# Proteome of Pseudomonas putida KT2440 wild type, an isoprenol-catabolism deletion strain and acetate-tolerized isolates on glucose, acetate or both [1-137 of 1099]

Pseudomonas putida KT2440 is a soil bacterium used as a chassis for making chemicals such as the biofuel isoprenol from lignocellulose, whose hydrolysates contain acetate alongside sugars. The pre-tolerized strain (PT) lacks its native isoprenol catabolism genes (ΔPP_2675 Δ14-PP_2676). It grows poorly on acetate and often fails on glucose-acetate mixtures. The isolates 2H, 4P, 5G, 5H and 5P were recovered from PT after mutator-assisted selection in acetate minimal medium with growth-inhibitory isoprenol. Cells were harvested in exponential phase from M9 medium with glucose, 50 mM acetate, or 2% glucose plus 0.65% acetate, and the pre-tolerized strain was profiled on glucose and acetate only.

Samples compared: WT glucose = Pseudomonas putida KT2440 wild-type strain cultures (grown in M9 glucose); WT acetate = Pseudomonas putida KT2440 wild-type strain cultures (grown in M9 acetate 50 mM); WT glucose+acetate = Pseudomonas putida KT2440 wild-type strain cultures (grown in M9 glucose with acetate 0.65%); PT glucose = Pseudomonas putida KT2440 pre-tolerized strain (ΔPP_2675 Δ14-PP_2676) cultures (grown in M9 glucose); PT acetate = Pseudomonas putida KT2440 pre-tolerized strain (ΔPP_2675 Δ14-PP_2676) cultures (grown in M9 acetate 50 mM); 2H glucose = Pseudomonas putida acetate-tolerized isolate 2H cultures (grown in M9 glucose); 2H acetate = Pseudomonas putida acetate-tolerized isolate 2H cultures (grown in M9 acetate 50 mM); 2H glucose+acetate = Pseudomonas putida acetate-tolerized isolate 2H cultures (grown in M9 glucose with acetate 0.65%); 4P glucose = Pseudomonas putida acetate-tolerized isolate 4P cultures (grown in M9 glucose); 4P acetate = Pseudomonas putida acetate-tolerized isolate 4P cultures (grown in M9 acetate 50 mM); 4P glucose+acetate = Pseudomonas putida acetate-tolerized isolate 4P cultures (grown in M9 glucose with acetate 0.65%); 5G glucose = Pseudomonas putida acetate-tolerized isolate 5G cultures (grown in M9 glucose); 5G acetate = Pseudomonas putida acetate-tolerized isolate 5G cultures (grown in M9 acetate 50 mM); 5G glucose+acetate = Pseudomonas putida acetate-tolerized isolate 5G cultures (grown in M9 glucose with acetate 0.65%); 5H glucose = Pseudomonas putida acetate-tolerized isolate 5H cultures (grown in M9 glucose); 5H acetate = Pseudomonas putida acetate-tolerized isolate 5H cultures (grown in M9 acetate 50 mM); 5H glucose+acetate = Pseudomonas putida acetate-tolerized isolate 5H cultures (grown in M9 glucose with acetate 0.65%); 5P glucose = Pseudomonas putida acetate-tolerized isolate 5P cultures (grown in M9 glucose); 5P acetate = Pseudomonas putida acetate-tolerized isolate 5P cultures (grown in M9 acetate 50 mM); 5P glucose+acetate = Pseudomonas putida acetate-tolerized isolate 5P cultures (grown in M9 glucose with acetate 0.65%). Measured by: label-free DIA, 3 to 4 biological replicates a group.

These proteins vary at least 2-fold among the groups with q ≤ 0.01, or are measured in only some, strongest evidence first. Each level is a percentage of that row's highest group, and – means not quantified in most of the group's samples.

symbol	name	WT glucose	WT acetate	WT glucose+acetate	PT glucose	PT acetate	2H glucose	2H acetate	2H glucose+acetate	4P glucose	4P acetate	4P glucose+acetate	5G glucose	5G acetate	5G glucose+acetate	5H glucose	5H acetate	5H glucose+acetate	5P glucose	5P acetate	5P glucose+acetate
aceA	Isocitrate lyase	<1	91	3	<1	52	<1	88	3	<1	84	4	1	86	4	1	74	5	<1	100	4
PP_0354	CBS domain protein	<1	48	62	2	38	<1	60	77	2	56	79	6	76	100	10	77	98	1	53	89
kguD	2-ketogluconate 6-phosphate reductase	79	<1	22	58	4	77	2	25	64	2	31	100	3	14	98	3	15	91	3	34
PP_3382	Gluconate dehydrogenase cytochrome c subunit, putative	59	–	41	100	8	82	<1	53	87	5	55	72	2	57	60	4	60	72	4	46
PP_3383	Gluconate dehydrogenase, putative	65	2	61	100	14	69	7	79	75	7	72	72	9	76	67	10	72	80	10	71
PP_3379	Epimerase KguE, putative	62	<1	9	43	–	81	–	9	81	–	8	97	–	2	100	–	3	69	–	12
PP_1015	Sugar ABC transporter, periplasmic sugar-binding protein	85	6	23	52	3	85	6	23	68	8	26	95	23	31	100	20	32	64	2	30
acsA1	Acetyl-coenzyme A synthetase 1	6	100	8	4	49	5	44	9	5	42	8	4	40	7	4	41	7	4	51	8
PP_3099	Uricase/urate oxidase	15	19	18	6	4	4	5	12	5	7	16	62	79	92	65	82	100	4	9	15
PP_5365	Cyclopropane-fatty-acyl-phospholipid synthase, putative	15	95	41	10	79	<1	33	69	4	42	74	6	49	100	12	51	96	1	51	86
PP_1018	Sugar ABC transporter, ATP-binding subunit	90	11	40	57	5	86	14	29	95	13	32	97	14	22	100	15	29	81	8	33
PP_0167	Toxin secretion ATP-binding protein	68	95	97	64	72	64	100	83	94	89	72	3	22	16	1	29	13	85	73	67
PP_3786	Aminotransferase	77	–	33	100	16	59	24	49	91	39	39	21	8	2	16	6	2	74	34	42
pgl	6-phosphogluconolactonase	88	4	36	100	12	83	11	41	80	11	38	93	32	47	88	22	43	80	10	38
relA	GTP pyrophosphokinase	70	90	100	64	83	49	67	65	78	81	81	–	<1	–	–	–	1	12	<1	2
PP_3784	Conserved domain protein	62	7	38	100	24	44	19	59	67	32	53	23	8	16	24	12	17	57	23	49
kguK	2-ketogluconate kinase	74	–	31	50	–	100	–	23	94	–	22	90	–	4	99	–	3	90	–	26
cheA	Histidine kinase	77	86	100	67	92	63	83	75	76	74	75	4	6	2	6	2	4	66	76	69
PP_3781	Oxygen-independent Coproporphyrinogen III oxidase family protein	72	3	37	100	28	70	21	44	89	37	43	28	8	6	27	7	5	77	27	39
cti	Esterified fatty acid cis/trans isomerase	4	10	71	11	21	4	57	74	7	56	81	5	65	100	8	74	98	8	43	78
PP_3777	Methyltransferase domain-containing protein	52	6	34	100	51	34	28	63	45	38	61	14	8	12	12	13	18	46	30	58
eda	2-dehydro-3-deoxyphosphogluconate aldolase/4-hydroxy-2-oxoglutarate aldolase	100	8	54	100	8	90	12	46	81	16	41	94	28	35	93	29	38	89	10	43
glcB	Malate synthase G	9	90	13	12	65	10	96	14	10	86	15	8	94	14	8	100	15	10	91	15
mmsA-2	Methylmalonate semialdehyde dehydrogenase	12	38	8	11	23	35	44	29	42	42	27	80	91	71	81	100	73	28	26	23
ppsD	Non-ribosomal siderophore peptide synthetase	9	56	20	1	17	9	100	18	12	90	31	3	10	3	8	18	5	7	68	2
sthA	Soluble pyridine nucleotide transhydrogenase	12	44	78	9	25	11	56	67	11	56	72	14	65	95	13	69	100	12	53	74
rpmG	Large ribosomal subunit protein bL33	79	–	62	70	4	86	61	58	89	58	69	100	95	54	99	95	63	94	40	71
cheZ	Protein phosphatase CheZ	69	85	79	73	100	57	57	72	37	67	64	–	1	2	–	–	–	63	71	55
fumC-1	Fumarate hydratase class II	12	100	29	4	35	9	74	22	16	68	36	20	31	24	19	30	27	7	63	13
PP_3783	Syringomycin biosynthesis enzyme 2	73	8	35	100	18	54	22	47	65	33	46	22	11	8	22	8	10	68	22	49
gap-1	Glyceraldehyde-3-phosphate dehydrogenase	97	25	54	74	9	100	15	34	95	13	27	100	16	20	95	18	20	98	14	27
PP_3091	ImcF-like family protein	6	3	9	3	1	4	2	13	4	3	8	51	62	67	49	100	83	2	1	6
PP_4220	Non-ribosomal peptide synthetase domain protein, putative	13	71	26	2	21	8	100	22	15	93	30	7	16	4	7	22	8	10	73	1
PP_4243	Pyoverdine synthetase	6	35	9	1	10	5	100	13	9	89	19	2	8	<1	5	13	2	6	61	<1
lldD	L-lactate dehydrogenase	60	84	100	44	35	79	80	61	49	90	83	–	4	–	7	–	<1	71	74	75
PP_3092	Type IV / VI secretion system DotU domain-containing protein	8	12	16	3	3	2	6	14	3	8	12	77	96	100	74	99	98	2	1	8
hupA	DNA-binding protein HU-alpha	21	100	10	17	76	21	20	10	25	22	6	21	28	16	33	31	14	20	27	11
PP_3095	Chaperone-associated ATPase, putative	20	33	30	12	14	7	10	25	11	10	22	75	90	100	72	99	100	9	9	16
gntP	Gluconate transporter	67	12	27	30	7	80	13	22	100	13	18	74	14	11	68	26	18	83	3	16
PP_0168	Surface adhesion protein, putative	48	100	58	19	38	10	13	18	3	15	23	2	6	9	3	6	9	6	13	16
mqo2	Probable malate:quinone oxidoreductase 2	74	7	40	100	11	59	10	25	51	8	26	43	9	12	40	3	11	77	5	31
PP_3096	Type VI secretion system baseplate subunit TssG	–	–	–	2	1	–	–	2	–	–	–	71	40	92	85	81	100	3	1	–
oprD	Porin D	18	100	4	32	60	47	43	13	29	37	17	42	40	21	39	37	17	34	44	19
cheW	Purine-binding chemotaxis protein CheW	96	64	85	87	83	84	69	100	86	73	92	6	5	7	9	5	13	87	55	98
edd	6-phosphogluconate dehydratase	99	13	55	96	15	96	20	54	92	19	48	100	30	44	100	29	41	93	14	50
acnB	Aconitate hydratase B	15	48	43	14	46	15	71	50	18	69	53	14	89	58	14	100	59	15	74	60
PP_3384	Gluconate 2-dehydrogenase gamma subunit	80	–	38	100	9	80	–	76	74	–	50	94	1	86	78	–	66	76	–	56
rpmI	Large ribosomal subunit protein bL35	67	6	60	62	17	100	59	56	94	54	56	75	78	44	75	94	46	84	44	53
PP_4223	Diaminobutyrate-2-oxoglutarate transaminase	17	100	29	4	21	9	97	24	13	78	28	8	17	10	9	16	10	13	85	6
PP_2036	Dihydrodipicolinate synthase, putative	48	56	68	15	4	31	100	48	36	76	48	64	9	55	61	10	59	37	93	37
gnuK	Gluconokinase	92	–	25	57	–	91	–	22	89	–	20	100	–	17	89	–	12	83	–	18
PP_1661	Dehydrogenase subunit, putative	17	85	5	49	100	51	64	42	34	64	46	66	93	82	61	89	72	54	73	75
ppc	Phosphoenolpyruvate carboxylase	13	77	35	48	100	24	67	68	23	65	72	20	63	74	23	72	82	19	63	82
zwf-1	Glucose-6-phosphate 1-dehydrogenase	85	16	60	100	16	81	21	54	79	22	52	87	42	51	88	48	55	88	16	52
PP_3093	Type VI secretion system baseplate subunit TssK	14	11	30	8	6	4	–	22	3	9	19	69	87	100	68	86	96	6	16	10
PP_3100	Type VI secretion protein	21	19	23	10	5	14	6	18	6	5	15	71	81	100	90	83	100	8	7	15
hemN	Coproporphyrinogen-III oxidase	59	21	85	26	2	45	55	97	49	39	90	16	42	96	16	46	100	48	47	83
PP_3787	Beta-ketoacyl-[acyl-carrier-protein] synthase III N-terminal domain-containing protein	67	12	37	100	35	54	23	58	63	41	61	23	7	7	27	7	9	62	35	56
aspA	Aspartate ammonia-lyase	50	65	21	54	72	42	79	19	48	79	20	45	96	23	44	100	22	49	89	16
gltA	Citrate synthase	21	57	64	17	36	21	57	67	26	57	79	22	68	100	23	67	100	23	51	86
PP_4245	Siderophore biosynthesis protein, putative	3	100	11	<1	27	1	82	14	2	75	19	–	11	12	4	10	14	2	67	5
PP_2052	Hydrolase, haloacid dehalogenase-like family	21	–	100	33	4	17	3	60	32	3	54	12	6	46	10	5	55	21	–	43
oprE	Porin E	49	100	7	56	79	61	34	17	54	34	20	51	34	21	50	27	16	52	40	20
PP_3796	L-ornithine N5-oxygenase	22	64	30	3	29	6	100	21	15	84	23	7	12	9	11	13	7	9	85	3
hemB-1	Delta-aminolevulinic acid dehydratase	18	41	44	19	40	17	40	63	16	41	64	18	56	100	21	61	98	18	37	95
PP_1487	Tellurite resistance TerB family protein	3	100	48	2	37	3	20	57	3	30	67	5	6	86	4	4	79	2	6	59
PP_0711	Hydrolase, isochorismatase family	14	100	3	41	98	41	38	35	36	36	40	42	56	67	49	53	60	36	43	46
icd	Isocitrate dehydrogenase	18	99	28	39	100	27	51	56	33	52	60	49	62	86	47	63	84	28	52	71
PP_2310	Methyl-accepting chemotaxis transducer	66	91	90	71	97	83	89	100	80	90	87	19	16	25	17	13	27	77	88	92
gcvP1	Glycine dehydrogenase (decarboxylating) 1	78	41	66	69	10	94	68	58	100	70	48	65	66	10	77	83	10	92	62	38
rmlC	dTDP-4-dehydrorhamnose 3,5-epimerase	98	6	77	78	16	86	54	69	93	53	56	92	55	35	86	50	38	100	30	54
PP_2875	Uncharacterized protein	8	53	2	11	73	–	96	5	–	100	8	–	99	–	–	87	–	–	87	–
oadA	Oxaloacetate decarboxylase, alpha subunit	86	40	72	74	29	97	23	55	97	22	51	96	19	46	100	19	45	92	25	50
rpsL	Small ribosomal subunit protein uS12	74	23	66	60	13	88	20	50	100	22	39	81	57	45	70	58	40	92	22	47
proC-1	Pyrroline-5-carboxylate reductase	53	14	28	100	43	39	26	57	42	37	69	20	19	28	21	21	32	40	30	69
pntB	NAD(P) transhydrogenase subunit beta	20	67	9	12	37	31	100	7	42	97	7	56	63	7	40	72	6	35	83	6
PP_4221	Non-ribosomal peptide synthetase	7	47	14	2	11	4	100	13	7	86	18	3	10	3	4	16	4	4	71	2
kgdB	Dihydrolipoyllysine-residue succinyltransferase component of 2-oxoglutarate dehydrogenase complex	31	44	80	20	33	28	43	70	27	41	69	30	61	100	31	61	98	24	46	66
kgdA	2-oxoglutarate dehydrogenase, E1 component	26	42	73	17	28	29	63	73	33	58	71	29	82	94	29	100	99	28	52	66
PP_3094	Type VI secretion system lipoprotein TssJ	8	2	3	2	–	–	1	4	–	–	9	77	85	100	78	72	93	–	–	10
braG	Branched-chain amino acid ABC transporter, ATP-binding protein	25	100	21	40	93	37	65	8	54	72	8	34	25	3	48	24	1	48	61	19
glgE	Alpha-1,4-glucan:maltose-1-phosphate maltosyltransferase	2	95	13	37	100	8	33	65	20	42	48	35	45	54	22	70	59	25	28	56
oprB-1	Porin B	47	38	20	29	7	69	21	20	51	22	25	100	30	24	88	30	20	54	12	26
PP_4448	Helicase HerA central domain-containing protein	26	100	46	40	75	29	59	60	37	97	55	12	21	27	13	21	29	32	77	55
PP_1742	DUF485 domain-containing protein	2	100	2	–	34	–	5	–	–	6	–	–	2	–	–	2	–	–	13	–
PP_1099	Cold-shock domain family protein	81	44	33	75	30	100	21	36	85	24	26	93	22	19	82	21	17	69	22	20
PP_5378	Cytochrome c family protein	46	32	16	57	82	63	24	15	74	23	13	100	11	11	95	12	11	59	46	11
glk	Glucokinase	84	11	54	100	28	83	12	53	85	13	48	91	31	52	94	39	50	75	9	41
PP_1743	Sodium:solute symporter family protein	3	100	3	3	16	2	10	2	5	10	2	1	3	2	2	5	2	2	10	3
accC-2	Acetyl-CoA carboxylase, biotin carboxylase	85	41	68	68	28	95	26	60	100	25	52	97	22	45	96	27	47	92	27	50
PP_0806	Surface adhesion protein, putative	21	100	21	18	80	2	36	44	23	28	48	50	54	55	47	56	50	18	38	45
ivd	Isovaleryl-CoA dehydrogenase	20	100	13	13	55	23	65	14	22	47	10	42	66	17	37	49	18	23	54	7
PP_5340	Acetylpolyamine aminohydrolase	5	48	4	2	33	–	68	4	7	63	6	12	100	13	10	70	5	5	69	7
PP_3097	Type VI secretion system baseplate subunit TssF	2	4	8	–	–	–	4	5	–	–	3	60	83	97	70	86	100	–	7	3
maeB	Malic enzyme	88	45	32	100	59	85	44	28	85	43	26	79	32	25	77	30	24	86	47	25
PP_0581	3-oxoacyl-(Acyl-carrier-protein) reductase	5	100	25	19	73	4	23	32	3	20	34	13	11	31	7	14	27	5	29	31
ilvA-1	L-threonine dehydratase	28	4	10	1	5	70	–	–	76	–	–	95	–	10	100	–	6	72	4	5
dapF-1	Diaminopimelate epimerase	60	5	27	100	8	59	15	43	61	36	55	28	13	7	32	7	9	63	10	47
PP_0269	Glutamate synthase, large subunit, putative	–	–	43	6	5	–	43	79	–	41	82	–	67	96	–	77	100	–	24	84
PP_2351	Acetyl-CoA synthetase, putative	2	100	2	2	37	4	14	5	3	13	3	2	10	3	–	13	3	2	18	2
PP_4898	tRNA threonylcarbamoyladenosine biosynthesis protein TsaE	87	5	37	78	37	100	18	68	98	25	60	97	30	55	83	28	45	75	11	48
ycgR	Flagellar brake protein YcgR	86	73	43	80	82	97	94	77	89	100	59	18	11	19	18	17	18	100	86	80
PP_0765	Adhesin	3	100	3	11	41	7	22	4	3	29	12	6	20	11	8	22	13	7	31	17
PP_3443	Glyceraldehyde-3-phosphate dehydrogenase, putative	79	40	74	94	35	64	28	94	66	28	91	68	44	100	67	44	94	77	25	97
PP_1502	OmpA family protein	24	49	78	100	21	15	23	52	5	23	53	34	35	52	36	37	50	16	5	51
lpdG	Dihydrolipoyl dehydrogenase	42	56	81	27	35	36	55	75	33	51	70	40	72	100	41	67	94	37	56	72
PP_3785	Uncharacterized protein	67	12	52	100	27	50	29	54	83	39	50	25	13	17	28	10	17	63	39	52
ansB	Glutaminase-asparaginase	31	100	39	38	79	36	55	31	23	59	28	26	35	20	25	41	18	30	68	35
PP_3761	Sensor histidine kinase/response regulator	17	86	41	64	100	17	55	60	25	58	42	12	30	36	15	45	38	38	51	52
mmsB	3-hydroxyisobutyrate dehydrogenase	13	33	9	21	34	31	36	24	29	36	31	96	98	87	89	100	87	20	22	17
PP_4975	Long-chain acyl-CoA thioester hydrolase family protein	27	61	60	32	44	25	66	77	17	59	88	34	61	97	32	67	100	28	57	98
PP_0897	Fumarate hydratase, class I	38	28	62	28	34	39	51	73	41	53	75	42	79	100	42	81	99	37	51	77
PP_5324	Response regulator	100	58	78	78	61	87	74	82	98	97	70	13	–	–	–	–	–	99	76	54
trpA	Tryptophan synthase alpha chain	94	25	64	76	29	98	36	51	87	35	45	100	37	45	93	27	45	91	38	44
PP_0112	ABC transporter, periplasmic binding protein, putative	87	8	19	76	27	100	8	25	83	4	26	71	37	18	81	24	51	85	2	30
argC2	N-acetyl-gamma-glutamyl-phosphate reductase 2	48	–	–	2	–	71	–	–	64	–	–	100	–	–	90	–	–	52	–	–
lipA	Lipoyl synthase	100	16	93	92	32	90	60	85	97	75	89	84	96	93	82	93	92	98	65	89
copR	Transcriptional activator CopR	42	4	4	70	37	79	31	26	67	43	31	100	54	24	95	40	11	67	21	26
algZ	Alginate biosynthesis transcriptional activator	–	3	–	12	–	–	–	–	–	–	–	100	85	95	92	98	100	–	–	–
PP_3797	Peptidase	20	100	53	–	72	15	100	35	16	84	22	3	37	20	12	32	24	19	80	7
PP_4421	Aminotransferase, class III	17	100	52	17	32	16	83	54	17	62	60	18	31	46	21	30	56	14	63	47
rpmA	Large ribosomal subunit protein bL27	91	8	84	72	10	96	65	69	95	66	61	100	82	56	95	87	57	98	69	64
PP_4213	Dipeptidase, putative	15	100	9	–	14	5	79	25	5	77	47	15	26	13	10	31	19	4	77	2
hisA	1-(5-phosphoribosyl)-5-[(5-phosphoribosylamino)methylideneamino] imidazole-4-carboxamide isomerase	99	20	61	79	30	99	31	58	100	36	52	94	52	50	83	41	47	98	31	55
ggt-2	Gamma-glutamyltransferase	5	67	3	9	100	23	28	–	6	41	–	60	52	20	51	40	28	10	32	–
ssuE	FMN reductase (NADPH)	25	–	100	2	2	6	14	26	3	7	67	23	17	17	24	15	23	20	13	28
PP_2488	Succinic-semialdehyde dehydrogenase, putative	48	69	68	91	100	66	72	88	72	95	96	5	16	11	13	12	31	66	62	79
PP_0886	DUF541 domain-containing protein	15	91	76	20	31	20	58	84	9	46	84	26	47	87	29	35	85	22	57	100
fadD2	Long-chain-fatty-acid--CoA ligase	4	100	12	6	75	7	28	12	4	22	6	11	9	7	9	11	6	2	42	3
PP_4035	Transporter, NCS1 nucleoside transporter family	11	97	7	25	81	33	39	26	31	45	30	53	79	41	50	100	48	34	29	26
PP_0584	Methyl-accepting chemotaxis transducer	32	100	10	14	86	30	64	16	52	61	10	–	–	–	3	–	–	39	56	7
trpB	Tryptophan synthase beta chain	100	36	65	81	29	92	38	52	91	42	53	100	42	52	91	42	46	94	44	45
PP_0397	Protein kinase	20	100	34	40	68	24	47	45	29	46	40	27	41	41	27	44	42	27	45	49
PP_4959	Sensory box protein/response regulator	8	45	55	44	100	11	26	43	19	24	39	22	3	8	–	3	11	24	30	43
PP_0395	Type IV piliation protein	14	100	32	43	94	26	48	54	31	49	55	32	39	49	28	38	58	30	50	47
ydiJ	D-2-hydroxyglutarate dehydrogenase	49	11	39	46	20	79	34	33	100	31	23	90	41	13	96	55	11	87	31	24
cioA	Ubiquinol oxidase subunit I, cyanide insensitive	10	33	11	37	45	36	49	66	52	41	77	67	75	88	65	100	85	46	43	64

Isocitrate lyase (aceA), malate synthase G (glcB) and acetyl-CoA synthetase (acsA1) are high on acetate alone in every strain and low on glucose and on the mixture. This fits induction of acetate activation and the glyoxylate shunt when acetate is the only carbon source. Glucose-grown cells instead favour the gluconate and 2-ketogluconate route (kguD, kguK, gluconate dehydrogenase) and the Entner–Doudoroff aldolase eda. Chemotaxis proteins CheA and CheZ and the stringent-response enzyme RelA are low or not detected in isolates 5G and 5H, and RelA is also low in 5P. The replicates for each strain and medium are parallel cultures inoculated from a single cell suspension.